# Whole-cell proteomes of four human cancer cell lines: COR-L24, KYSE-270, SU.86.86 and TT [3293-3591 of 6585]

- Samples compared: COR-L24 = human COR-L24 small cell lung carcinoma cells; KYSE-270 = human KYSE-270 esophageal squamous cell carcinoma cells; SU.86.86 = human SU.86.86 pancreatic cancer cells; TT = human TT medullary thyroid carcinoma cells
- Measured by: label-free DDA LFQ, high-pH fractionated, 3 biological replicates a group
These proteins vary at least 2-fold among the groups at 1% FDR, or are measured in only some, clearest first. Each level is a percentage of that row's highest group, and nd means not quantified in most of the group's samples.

| Gene | Description | COR-L24 | KYSE-270 | SU.86.86 | TT |
| --- | --- | --- | --- | --- | --- |
| UBA5 | Ubiquitin-like modifier-activating enzyme 5 | 100 | 42 | 29 | 60 |
| TCEAL4 | Transcription elongation factor A protein-like 4 | 81 | 52 | 17 | 100 |
| APEX1 | DNA repair nuclease/redox regulator APEX1 | 100 | 26 | 38 | 54 |
| ABCD3 | ATP-binding cassette sub-family D member 3 | 33 | 94 | 100 | 81 |
| PPIA | Peptidyl-prolyl cis-trans isomerase A | 100 | 54 | 32 | 84 |
| ACADSB | Short/branched chain specific acyl-CoA dehydrogenase, mitochondrial | 31 | 100 | 30 | 70 |
| RAD51AP1 | RAD51-associated protein 1 | 100 | 64 | 58 | 18 |
| PKMYT1 | Membrane-associated tyrosine- and threonine-specific cdc2-inhibitory kinase | 14 | 85 | 100 | 27 |
| CLDN11 | Claudin-11 | 87 | 19 | 100 | nd |
| PTDSS1 | Phosphatidylserine synthase 1 | 26 | 64 | 100 | 89 |
| MRM3 | rRNA methyltransferase 3, mitochondrial | 22 | 42 | 100 | 33 |
| PMS1 | PMS1 protein homolog 1 | 100 | 13 | 30 | nd |
| TSNAX | Translin-associated protein X | 100 | 27 | 29 | 49 |
| FAM111A | Serine protease FAM111A | nd | 19 | 100 | 32 |
| MLF2 | Myeloid leukemia factor 2 | 26 | 100 | 56 | 79 |
| DVL3 | Segment polarity protein dishevelled homolog DVL-3 | 100 | 31 | 12 | 28 |
| APPL2 | DCC-interacting protein 13-beta | 100 | 24 | 15 | 44 |
| NOP9 | Nucleolar protein 9 | 55 | 53 | 100 | 29 |
| TAF1 | Transcription initiation factor TFIID subunit 1 | 71 | 100 | 25 | 18 |
| TCEA2 | Transcription elongation factor A protein 2 | 100 | 73 | 13 | nd |
| MTF2 | Metal-response element-binding transcription factor 2 | 100 | 39 | 21 | nd |
| SYNJ1 | Synaptojanin-1 | 100 | nd | 14 | 59 |
| FUBP1 | Far upstream element-binding protein 1 | 43 | 99 | 100 | 33 |
| ABHD11 | sn-1-specific diacylglycerol lipase ABHD11 | 75 | 27 | 100 | 63 |
| HEATR3 | HEAT repeat-containing protein 3 | 53 | 99 | 100 | 25 |
| IGFBP4 | Insulin-like growth factor-binding protein 4 | nd | 45 | 100 | 22 |
| IARS2 | Isoleucine--tRNA ligase, mitochondrial | 33 | 54 | 79 | 100 |
| SLC25A6 | ADP/ATP translocase 3 | 31 | 100 | 58 | 59 |
| TUBGCP6 | Gamma-tubulin complex component 6 | 67 | 7 | 25 | 100 |
| GPSM1 | G-protein-signaling modulator 1 | 100 | 32 | nd | 16 |
| DSCC1 | Sister chromatid cohesion protein DCC1 | 40 | 90 | 100 | 22 |
| NUDT9 | ADP-ribose pyrophosphatase, mitochondrial | 23 | 29 | 58 | 100 |
| SLC43A2 | Large neutral amino acids transporter small subunit 4 | 100 | 17 | nd | 13 |
| TPD52L2 | Tumor protein D54 | 59 | 74 | 100 | 33 |
| KIDINS220 | Kinase D-interacting substrate of 220 kDa | 34 | 100 | 45 | 61 |
| KLHL22 | Kelch-like protein 22 | 100 | 83 | 49 | 16 |
| FLCN | Folliculin | 60 | 19 | 14 | 100 |
| RAPH1 | Ras-associated and pleckstrin homology domains-containing protein 1 | 36 | 11 | 22 | 100 |
| RBM47 | RNA-binding protein 47 | nd | 29 | 83 | 100 |
| SNRNP48 | U11/U12 small nuclear ribonucleoprotein 48 kDa protein | 44 | 100 | 9 | 19 |
| ITGB5 | Integrin beta-5 | nd | 100 | 93 | 27 |
| SYF2 | Pre-mRNA-splicing factor SYF2 | 26 | 100 | 58 | 26 |
| ADISSP | Adipose-secreted signaling protein | 100 | 36 | 23 | 60 |
| CD58 | Lymphocyte function-associated antigen 3 | 16 | 100 | 35 | 16 |
| Mgu | Uroporphyrinogen-III synthase | 84 | 25 | 14 | 100 |
| NCKIPSD | NCK-interacting protein with SH3 domain | 100 | 37 | 15 | 30 |
| RHEB | GTP-binding protein Rheb | 100 | 25 | 42 | 67 |
| PPIC | Peptidyl-prolyl cis-trans isomerase C | nd | 100 | 65 | 26 |
| ASPM | Abnormal spindle-like microcephaly-associated protein | 100 | 30 | 30 | 12 |
| EMC8 | ER membrane protein complex subunit 8 | 28 | 71 | 100 | 36 |
| RPL15 | Large ribosomal subunit protein eL15 | 34 | 81 | 100 | 52 |
| BRIP1 | Fanconi anemia group J protein | 100 | 49 | 15 | nd |
| MTREX | Exosome RNA helicase MTR4 | 42 | 100 | 72 | 37 |
| GRAMD1B | Protein Aster-B | nd | nd | 100 | 15 |
| THG1L | Probable tRNA(His) guanylyltransferase | 27 | 20 | 37 | 100 |
| EBNA1BP2 | Probable rRNA-processing protein EBP2 | 41 | 100 | 56 | 32 |
| SCYL2 | SCY1-like protein 2 | 100 | 34 | 34 | 83 |
| PDIA4 | Protein disulfide-isomerase A4 | 35 | 45 | 100 | 62 |
| UNG | Uracil-DNA glycosylase | 70 | 100 | 76 | 27 |
| SQLE | Squalene monooxygenase | 55 | 29 | 76 | 100 |
| SMC2 | Structural maintenance of chromosomes protein 2 | 100 | 82 | 70 | 38 |
| LSM14A | Protein LSM14 homolog A | 100 | 30 | 56 | 76 |
| SLC36A4 | Neutral amino acid uniporter 4 | 100 | nd | 11 | nd |
| MRPL19 | Large ribosomal subunit protein bL19m | 30 | 100 | 98 | 63 |
| CEACAM6 | Cell adhesion molecule CEACAM6 | nd | nd | 19 | 100 |
| MAST2 | Microtubule-associated serine/threonine-protein kinase 2 | nd | 56 | 16 | 100 |
| MRPS30 | Large ribosomal subunit protein mL65 | 27 | 99 | 100 | 77 |
| PDRG1 | p53 and DNA damage-regulated protein 1 | 100 | 64 | 33 | 28 |
| CASP2 | Caspase-2 | 100 | 18 | 23 | 28 |
| SEC24D | Protein transport protein Sec24D | nd | 28 | 80 | 100 |
| PLBD2 | Putative phospholipase B-like 2 | 25 | 65 | 40 | 100 |
| DYNC1H1 | Cytoplasmic dynein 1 heavy chain 1 | 100 | 40 | 47 | 58 |
| UQCR10 | Cytochrome b-c1 complex subunit 9 | 17 | 100 | 80 | 40 |
| TCTN2 | Tectonic-2 | 18 | 100 | nd | 12 |
| ZBTB7A | Zinc finger and BTB domain-containing protein 7A | 18 | 100 | 90 | 21 |
| COASY | Bifunctional coenzyme A synthase | 52 | 57 | 25 | 100 |
| NPM3 | Nucleoplasmin-3 | 14 | 100 | 24 | 8 |
| EPN3 | Epsin-3 | 19 | 100 | 18 | 9 |
| NSA2 | Ribosome biogenesis protein NSA2 homolog | 27 | 100 | 61 | 55 |
| RBSN | Rabenosyn-5 | 100 | 11 | 48 | 26 |
| ATE1 | Arginyl-tRNA--protein transferase 1 | 79 | 31 | 25 | 100 |
| CCDC9 | Coiled-coil domain-containing protein 9 | 100 | 25 | 20 | 68 |
| NDRG3 | Protein NDRG3 | 100 | 35 | 24 | 36 |
| TTC9C | Tetratricopeptide repeat protein 9C | 84 | 29 | 58 | 100 |
| PPOX | Protoporphyrinogen oxidase | 42 | 31 | 48 | 100 |
| SUPT16H | FACT complex subunit SPT16 | 85 | 52 | 100 | 37 |
| GPATCH11 | G patch domain-containing protein 11 | 100 | 24 | 75 | 37 |
| RPL3 | Large ribosomal subunit protein uL3 | 33 | 76 | 100 | 42 |
| ARFGEF2 | Brefeldin A-inhibited guanine nucleotide-exchange protein 2 | 100 | 30 | 75 | 79 |
| PAN2 | PAN2-PAN3 deadenylation complex catalytic subunit PAN2 | 100 | 74 | 17 | 46 |
| IGF2R | Cation-independent mannose-6-phosphate receptor | 60 | 65 | 100 | 37 |
| RBBP7 | Histone-binding protein RBBP7 | 56 | 100 | 54 | 31 |
| RAF1 | RAF proto-oncogene serine/threonine-protein kinase | 100 | 26 | 26 | 76 |
| DBI | Acyl-CoA-binding protein | 100 | 29 | 39 | 49 |
| TRIM27 | Zinc finger protein RFP | 26 | 100 | 91 | 34 |
| RAVER1 | Ribonucleoprotein PTB-binding 1 | 51 | 100 | 35 | 27 |
| PLEKHG5 | Pleckstrin homology domain-containing family G member 5 | nd | 10 | nd | 100 |
| GPD1L | Glycerol-3-phosphate dehydrogenase 1-like protein | 54 | 74 | 29 | 100 |
| ITPRIPL2 | Inositol 1,4,5-trisphosphate receptor-interacting protein-like 2 | nd | 13 | 100 | nd |
| FYTTD1 | UAP56-interacting factor | 46 | 100 | 23 | 45 |
| PTTG1IP | Pituitary tumor-transforming gene 1 protein-interacting protein | 100 | 21 | 96 | 19 |
| RCC2 | Protein RCC2 | 71 | 100 | 98 | 31 |
| CLPB | Mitochondrial disaggregase | 29 | 77 | 94 | 100 |
| RO60 | RNA-binding protein RO60 | 100 | 27 | 36 | 70 |
| SYNGR3 | Synaptogyrin-3 | 19 | 14 | 23 | 100 |
| DNAAF10 | Dynein axonemal assembly factor 10 | 100 | 23 | 17 | 58 |
| PKNOX1 | Homeobox protein PKNOX1 | 100 | 88 | 66 | 15 |
| ATP6V1B2 | V-type proton ATPase subunit B, brain isoform | 100 | 33 | 30 | 60 |
| TTLL12 | Tubulin--tyrosine ligase-like protein 12 | 100 | 41 | 33 | 31 |
| TMEM245 | Transmembrane protein 245 | 26 | 38 | 100 | 56 |
| SUMO3 | Small ubiquitin-related modifier 3 | 100 | 24 | 38 | 97 |
| GUF1 | Translation factor GUF1, mitochondrial | 25 | 64 | 100 | 39 |
| RNPEP | Aminopeptidase B | 68 | 50 | 34 | 100 |
| GFPT1 | Glutamine--fructose-6-phosphate aminotransferase [isomerizing] 1 | 81 | 37 | 79 | 100 |
| TTYH3 | Protein tweety homolog 3 | 45 | 20 | 100 | 8 |
| AXL | Tyrosine-protein kinase receptor UFO | nd | 13 | 100 | nd |
| SYPL1 | Synaptophysin-like protein 1 | 24 | 84 | 100 | 31 |
| ABCC10 | ATP-binding cassette sub-family C member 10 | 100 | 10 | 43 | 20 |
| SARG | Specifically androgen-regulated gene protein | nd | 20 | 82 | 100 |
| KPNA3 | Importin subunit alpha-4 | 34 | 100 | 43 | 31 |
| RUNDC1 | RUN domain-containing protein 1 | 20 | 12 | 8 | 100 |
| TXNDC12 | Thioredoxin domain-containing protein 12 | 38 | 100 | 75 | 25 |
| MCTP2 | Multiple C2 and transmembrane domain-containing protein 2 | 21 | 11 | 100 | 22 |
| ERLIN1 | Erlin-1 | 26 | 71 | 100 | 68 |
| ABTB3 | Ankyrin repeat- and BTB/POZ domain-containing protein 3 | 100 | nd | nd | 19 |
| ADAR | Double-stranded RNA-specific adenosine deaminase | 34 | 78 | 68 | 100 |
| PSEN1 | Presenilin-1 | 84 | 100 | 47 | 25 |
| DOCK5 | Dedicator of cytokinesis protein 5 | 19 | 100 | 88 | 39 |
| CTNNBL1 | Beta-catenin-like protein 1 | 56 | 100 | 73 | 31 |
| PYGB | Glycogen phosphorylase, brain form | 59 | 35 | 36 | 100 |
| BCOR | BCL-6 corepressor | 22 | 100 | 24 | 49 |
| GRK5 | G protein-coupled receptor kinase 5 | 100 | 18 | nd | 35 |
| IRF3 | Interferon regulatory factor 3 | 100 | 30 | 25 | 36 |
| ADSS1 | Adenylosuccinate synthetase isozyme 1 | 24 | 42 | nd | 100 |
| RECQL | ATP-dependent DNA helicase Q1 | 63 | 64 | 100 | 34 |
| CYP3A5 | Cytochrome P450 3A5 | nd | nd | 23 | 100 |
| NSMAF | Protein FAN | 100 | nd | 13 | 10 |
| SLC25A22 | Mitochondrial glutamate carrier 1 | 29 | 47 | 100 | 55 |
| GOLGA5 | Golgin subfamily A member 5 | 43 | 42 | 100 | 35 |
| TWF1 | Twinfilin-1 | 34 | 71 | 46 | 100 |
| COBLL1 | Cordon-bleu protein-like 1 | nd | 9 | 38 | 100 |
| RAB5B | Ras-related protein Rab-5B | 100 | 22 | 31 | 57 |
| MCOLN3 | Mucolipin-3 | 100 | 12 | 18 | nd |
| COMMD3 | COMM domain-containing protein 3 | 100 | 27 | 23 | 43 |
| CEP170B | Centrosomal protein of 170 kDa protein B | 6 | 87 | 51 | 100 |
| ETNK1 | Ethanolamine kinase 1 | 55 | 27 | 100 | 36 |
| LNX2 | Ligand of Numb protein X 2 | 100 | 60 | 15 | nd |
| GALNT14 | Polypeptide N-acetylgalactosaminyltransferase 14 | 47 | 24 | 100 | 27 |
| PPL | Periplakin | 8 | 7 | 100 | 23 |
| ARHGEF18 | Rho guanine nucleotide exchange factor 18 | 100 | 62 | 20 | 44 |
| PAX5 | Paired box protein Pax-5 | 100 | 27 | 28 | 17 |
| ARRB2 | Beta-arrestin-2 | 89 | 100 | 20 | 40 |
| BCL2L1 | Bcl-2-like protein 1 | 100 | 27 | 62 | 27 |
| PUM2 | Pumilio homolog 2 | 100 | 29 | 53 | 85 |
| KIF11 | Kinesin-like protein KIF11 | 100 | 42 | 31 | 43 |
| PEX11B | Peroxisomal membrane protein 11B | 53 | 58 | 26 | 100 |
| PLXNB2 | Plexin-B2 | 80 | 82 | 100 | 38 |
| MIF4GD | MIF4G domain-containing protein | 100 | 26 | 22 | 90 |
| SURF2 | Surfeit locus protein 2 | 34 | 92 | 100 | 24 |
| ETFDH | Electron transfer flavoprotein-ubiquinone oxidoreductase, mitochondrial | 39 | 33 | 22 | 100 |
| GNAQ | Guanine nucleotide-binding protein G(q) subunit alpha | 51 | 25 | 63 | 100 |
| FAM219A | Protein FAM219A | 100 | 51 | 25 | 11 |
| PPDPF | Pancreatic progenitor cell differentiation and proliferation factor | 59 | 100 | 34 | 15 |
| ATP5PF | ATP synthase peripheral stalk subunit F6, mitochondrial | 44 | 61 | 33 | 100 |
| MAPK12 | Mitogen-activated protein kinase 12 | 100 | nd | 7 | 70 |
| MAP3K7 | Mitogen-activated protein kinase kinase kinase 7 | 100 | 18 | 46 | 62 |
| RETREG2 | Reticulophagy regulator 2 | 87 | 26 | 52 | 100 |
| PDLIM2 | PDZ and LIM domain protein 2 | 10 | 100 | 86 | 27 |
| UBXN8 | UBX domain-containing protein 8 | 100 | 27 | 14 | 22 |
| VPS28 | Vacuolar protein sorting-associated protein 28 homolog | 100 | 35 | 31 | 85 |
| RNF169 | E3 ubiquitin-protein ligase RNF169 | 10 | 86 | 100 | 11 |
| MBD4 | Methyl-CpG-binding domain protein 4 | 56 | 100 | 17 | 12 |
| KMO | Kynurenine 3-monooxygenase | nd | 12 | nd | 100 |
| PPP1R15B | Protein phosphatase 1 regulatory subunit 15B | 100 | 77 | nd | 12 |
| EMC10 | ER membrane protein complex subunit 10 | 65 | 28 | 100 | 21 |
| PAAT | ATPase PAAT | 100 | 27 | 14 | 51 |
| GDAP2 | Ganglioside-induced differentiation-associated protein 2 | 100 | 49 | 32 | 31 |
| ZDHHC7 | Palmitoyltransferase ZDHHC7 | nd | 15 | 100 | nd |
| TMEM14C | Transmembrane protein 14C | 22 | 17 | 14 | 100 |
| TMA16 | Translation machinery-associated protein 16 | 40 | 69 | 100 | 18 |
| SLC39A10 | Zinc transporter ZIP10 | 22 | 100 | 62 | 66 |
| PTPN6 | Tyrosine-protein phosphatase non-receptor type 6 | 69 | 33 | 28 | 100 |
| ING5 | Inhibitor of growth protein 5 | 29 | 42 | 100 | 17 |
| JMY | Junction-mediating and -regulatory protein | 100 | nd | nd | 18 |
| MYORG | Myogenesis-regulating glycosidase | 38 | 100 | 20 | 42 |
| REPS1 | RalBP1-associated Eps domain-containing protein 1 | 100 | 25 | 31 | 47 |
| NCAPG | Condensin complex subunit 3 | 90 | 100 | 57 | 37 |
| ATP5MK | ATP synthase F(0) complex subunit k, mitochondrial | 38 | 35 | 22 | 100 |
| MTARC2 | Mitochondrial amidoxime reducing component 2 | 23 | 100 | 46 | nd |
| ATG5 | Autophagy protein 5 | 100 | 20 | 31 | 44 |
| MRPL38 | Large ribosomal subunit protein mL38 | 32 | 92 | 100 | 80 |
| EMILIN3 | EMILIN-3 | 100 | 12 | nd | nd |
| STK11IP | Serine/threonine-protein kinase 11-interacting protein | 77 | 20 | 94 | 100 |
| POLDIP2 | Polymerase delta-interacting protein 2 | 32 | 95 | 100 | 57 |
| ERCC3 | General transcription and DNA repair factor IIH helicase/translocase subunit XPB | 36 | 86 | 100 | 36 |
| PAFAH1B1 | Platelet-activating factor acetylhydrolase IB subunit beta | 83 | 35 | 54 | 100 |
| CUEDC2 | CUE domain-containing protein 2 | 82 | 77 | 17 | 100 |
| CDH2 | Cadherin-2 | 100 | 35 | 49 | 89 |
| GTPBP6 | Putative GTP-binding protein 6 | 21 | 45 | 100 | 42 |
| UGCG | Ceramide glucosyltransferase | 100 | 22 | 84 | 17 |
| PSMG1 | Proteasome assembly chaperone 1 | 100 | 87 | 55 | 32 |
| CTBP1 | C-terminal-binding protein 1 | 32 | 44 | 100 | 81 |
| ISG20 | Interferon-stimulated gene 20 kDa protein | 52 | 11 | 100 | 59 |
| TMEM238 | Transmembrane protein 238 | 26 | 19 | 49 | 100 |
| CHML | Rab proteins geranylgeranyltransferase component A 2 | 100 | nd | nd | 18 |
| TRIM21 | E3 ubiquitin-protein ligase TRIM21 | nd | 33 | 69 | 100 |
| MTMR12 | Myotubularin-related protein 12 | 100 | 63 | nd | 18 |
| DCTN5 | Dynactin subunit 5 | 47 | 49 | 22 | 100 |
| RBM42 | RNA-binding protein 42 | 58 | 37 | 100 | 29 |
| POGLUT1 | Protein O-glucosyltransferase 1 | 73 | 87 | 31 | 100 |
| RAB11FIP5 | Rab11 family-interacting protein 5 | 23 | 51 | 100 | 24 |
| EPHA5 | Ephrin type-A receptor 5 | 14 | nd | nd | 100 |
| NFATC2IP | NFATC2-interacting protein | 52 | 69 | 100 | 20 |
| TBC1D24 | TBC1 domain family member 24 | 46 | 36 | 31 | 100 |
| ACTR10 | Actin-related protein 10 | 100 | 35 | 29 | 73 |
| CHCHD6 | MICOS complex subunit MIC25 | 27 | 100 | 27 | 44 |
| AKAP13 | A-kinase anchor protein 13 | 100 | 30 | 84 | 71 |
| SSRP1 | FACT complex subunit SSRP1 | 97 | 67 | 100 | 36 |
| PAF1 | RNA polymerase II-associated factor 1 homolog | 34 | 59 | 100 | 44 |
| PYGO2 | Pygopus homolog 2 | 18 | 42 | 78 | 100 |
| BPGM | Bisphosphoglycerate mutase | 100 | nd | 21 | 81 |
| EPCAM | Epithelial cell adhesion molecule | 36 | 42 | 100 | 41 |
| SSBP1 | Single-stranded DNA-binding protein, mitochondrial | 31 | 46 | 100 | 73 |
| CHEK2 | Serine/threonine-protein kinase Chk2 | 100 | 72 | 45 | 25 |
| TMEM70 | Transmembrane protein 70, mitochondrial | 28 | 58 | 36 | 100 |
| TSG101 | Tumor susceptibility gene 101 protein | 91 | 33 | 44 | 100 |
| CHN1 | N-chimaerin | 100 | nd | nd | 17 |
| ELOVL7 | Very long chain fatty acid elongase 7 | 26 | 25 | 100 | 59 |
| UBE2C | Ubiquitin-conjugating enzyme E2 C | 100 | 52 | 30 | 27 |
| ADARB1 | Double-stranded RNA-specific editase 1 | 100 | 21 | 42 | nd |
| SHPK | Sedoheptulokinase | 100 | 34 | 24 | 54 |
| SNCA | Alpha-synuclein | 24 | 100 | 80 | 24 |
| H1-0 | Histone H1.0 | 100 | 50 | 29 | 71 |
| PCYT1A | Choline-phosphate cytidylyltransferase A | 64 | 64 | 100 | 30 |
| UBP1 | Upstream-binding protein 1 | 100 | 13 | 14 | 45 |
| KIF22 | Kinesin-like protein KIF22 | 30 | 100 | 75 | 32 |
| PABPC1 | Polyadenylate-binding protein 1 | 36 | 59 | 100 | 60 |
| CALR | Calreticulin | 41 | 55 | 33 | 100 |
| MAPKAPK2 | MAP kinase-activated protein kinase 2 | 31 | 24 | 63 | 100 |
| PFAS | Phosphoribosylformylglycinamidine synthase | 100 | 57 | 29 | 57 |
| ELF1 | ETS-related transcription factor Elf-1 | nd | 100 | 80 | 27 |
| PLEKHA7 | Pleckstrin homology domain-containing family A member 7 | 26 | 29 | 100 | nd |
| CRKL | Crk-like protein | 100 | 27 | 42 | 46 |
| HDHD5 | Haloacid dehalogenase-like hydrolase domain-containing 5 | 72 | 100 | 31 | 34 |
| COQ9 | Ubiquinone biosynthesis protein COQ9, mitochondrial | 29 | 91 | 53 | 100 |
| FOXA1 | Hepatocyte nuclear factor 3-alpha | nd | nd | 18 | 100 |
| CACNB2/CACNB4/CACNB1 | Voltage-dependent L-type calcium channel subunit beta-2 | 100 | nd | nd | 17 |
| DERL1 | Derlin-1 | 20 | 36 | 55 | 100 |
| ATCAY | Caytaxin | 100 | nd | 18 | nd |
| TPST1 | Protein-tyrosine sulfotransferase 1 | 100 | 68 | 24 | 65 |
| SPHK1 | Sphingosine kinase 1 | 100 | 15 | nd | nd |
| ZNF532 | Zinc finger protein 532 | 37 | 100 | 55 | 25 |
| SRXN1 | Sulfiredoxin-1 | 28 | 95 | 61 | 100 |
| ALDH3A2 | Aldehyde dehydrogenase family 3 member A2 | 43 | 32 | 74 | 100 |
| MDC1 | Mediator of DNA damage checkpoint protein 1 | 38 | 100 | 92 | 58 |
| VAV3 | Guanine nucleotide exchange factor VAV3 | 100 | nd | 22 | 34 |
| PRKD2 | Serine/threonine-protein kinase D2 | 100 | 29 | 26 | 45 |
| PKN3 | Serine/threonine-protein kinase N3 | 20 | 100 | 52 | 21 |
| ZBTB48 | Zinc finger and BTB domain-containing protein 48 | nd | 100 | 18 | nd |
| POLR2F | DNA-directed RNA polymerases I, II, and III subunit RPABC2 | 30 | 100 | 75 | 25 |
| IFIT5 | Interferon-induced protein with tetratricopeptide repeats 5 | 93 | 54 | 5 | 100 |
| METAP1 | Methionine aminopeptidase 1 | 31 | 77 | 100 | 55 |
| YKT6 | Synaptobrevin homolog YKT6 | 100 | 34 | 62 | 67 |
| RAB10 | Ras-related protein Rab-10 | 56 | 35 | 100 | 86 |
| COLGALT1 | Procollagen galactosyltransferase 1 | 48 | 31 | 100 | 34 |
| SEC24C | Protein transport protein Sec24C | 100 | 59 | 32 | 86 |
| H1-3 | Histone H1.3 | 29 | 81 | 27 | 100 |
| WWOX | WW domain-containing oxidoreductase | 38 | 20 | nd | 100 |
| TRMT10C | tRNA methyltransferase 10 homolog C | 33 | 100 | 54 | 40 |
| FAM161A | Protein FAM161A | 100 | nd | nd | 12 |
| MAP2K7 | Dual specificity mitogen-activated protein kinase kinase 7 | 100 | 37 | 20 | 68 |
| PHACTR4 | Phosphatase and actin regulator 4 | 21 | 100 | 41 | 64 |
| MRPS9 | Small ribosomal subunit protein uS9m | 30 | 80 | 100 | 43 |
| NDUFV3 | NADH dehydrogenase [ubiquinone] flavoprotein 3, mitochondrial | 27 | 25 | 100 | 75 |
| ETFRF1 | Electron transfer flavoprotein regulatory factor 1 | 49 | 19 | 35 | 100 |
| TBC1D5 | TBC1 domain family member 5 | 31 | 28 | 52 | 100 |
| CLPX | ATP-dependent clpX-like chaperone, mitochondrial | 35 | 98 | 100 | 66 |
| RALA | Ras-related protein Ral-A | 100 | 70 | 85 | 27 |
| KIF4A | Chromosome-associated kinesin KIF4A | 62 | 100 | 66 | 33 |
| LAP3 | Cytosol aminopeptidase | 32 | 50 | 57 | 100 |
| PLK1 | Serine/threonine-protein kinase PLK1 | 34 | 85 | 100 | 34 |
| BAG3 | BAG family molecular chaperone regulator 3 | 29 | 90 | 64 | 100 |
| PPA1 | Inorganic pyrophosphatase | 100 | 59 | 36 | 91 |
| TADA2A | Transcriptional adapter 2-alpha | 15 | 100 | nd | nd |
| SND1 | Staphylococcal nuclease domain-containing protein 1 | 35 | 51 | 100 | 74 |
| NTRK3 | NT-3 growth factor receptor | 100 | nd | nd | 20 |
| ATP6V1G1 | V-type proton ATPase subunit G 1 | 100 | 19 | 35 | 72 |
| NENF | Neudesin | 86 | 38 | 32 | 100 |
| ESYT2 | Extended synaptotagmin-2 | 35 | 49 | 80 | 100 |
| ZC3H15 | Zinc finger CCCH domain-containing protein 15 | 63 | 34 | 100 | 69 |
| RTN4 | Reticulon-4 | 28 | 44 | 100 | 33 |
| MON2 | Protein MON2 homolog | 100 | 33 | 28 | 87 |
| ATAT1 | Alpha-tubulin N-acetyltransferase 1 | 100 | 22 | 18 | 75 |
| SLC25A10 | Mitochondrial dicarboxylate carrier | 30 | 34 | 100 | 86 |
| OCLN | Occludin | 40 | 28 | 100 | 38 |
| HGS | Hepatocyte growth factor-regulated tyrosine kinase substrate | 100 | 36 | 42 | 74 |
| CENPE | Centromere-associated protein E | 100 | 43 | 40 | 9 |
| MFSD4B | Sodium-dependent glucose transporter 1 | 100 | nd | nd | 14 |
| IFT88 | Intraflagellar transport protein 88 homolog | 100 | 79 | nd | 9 |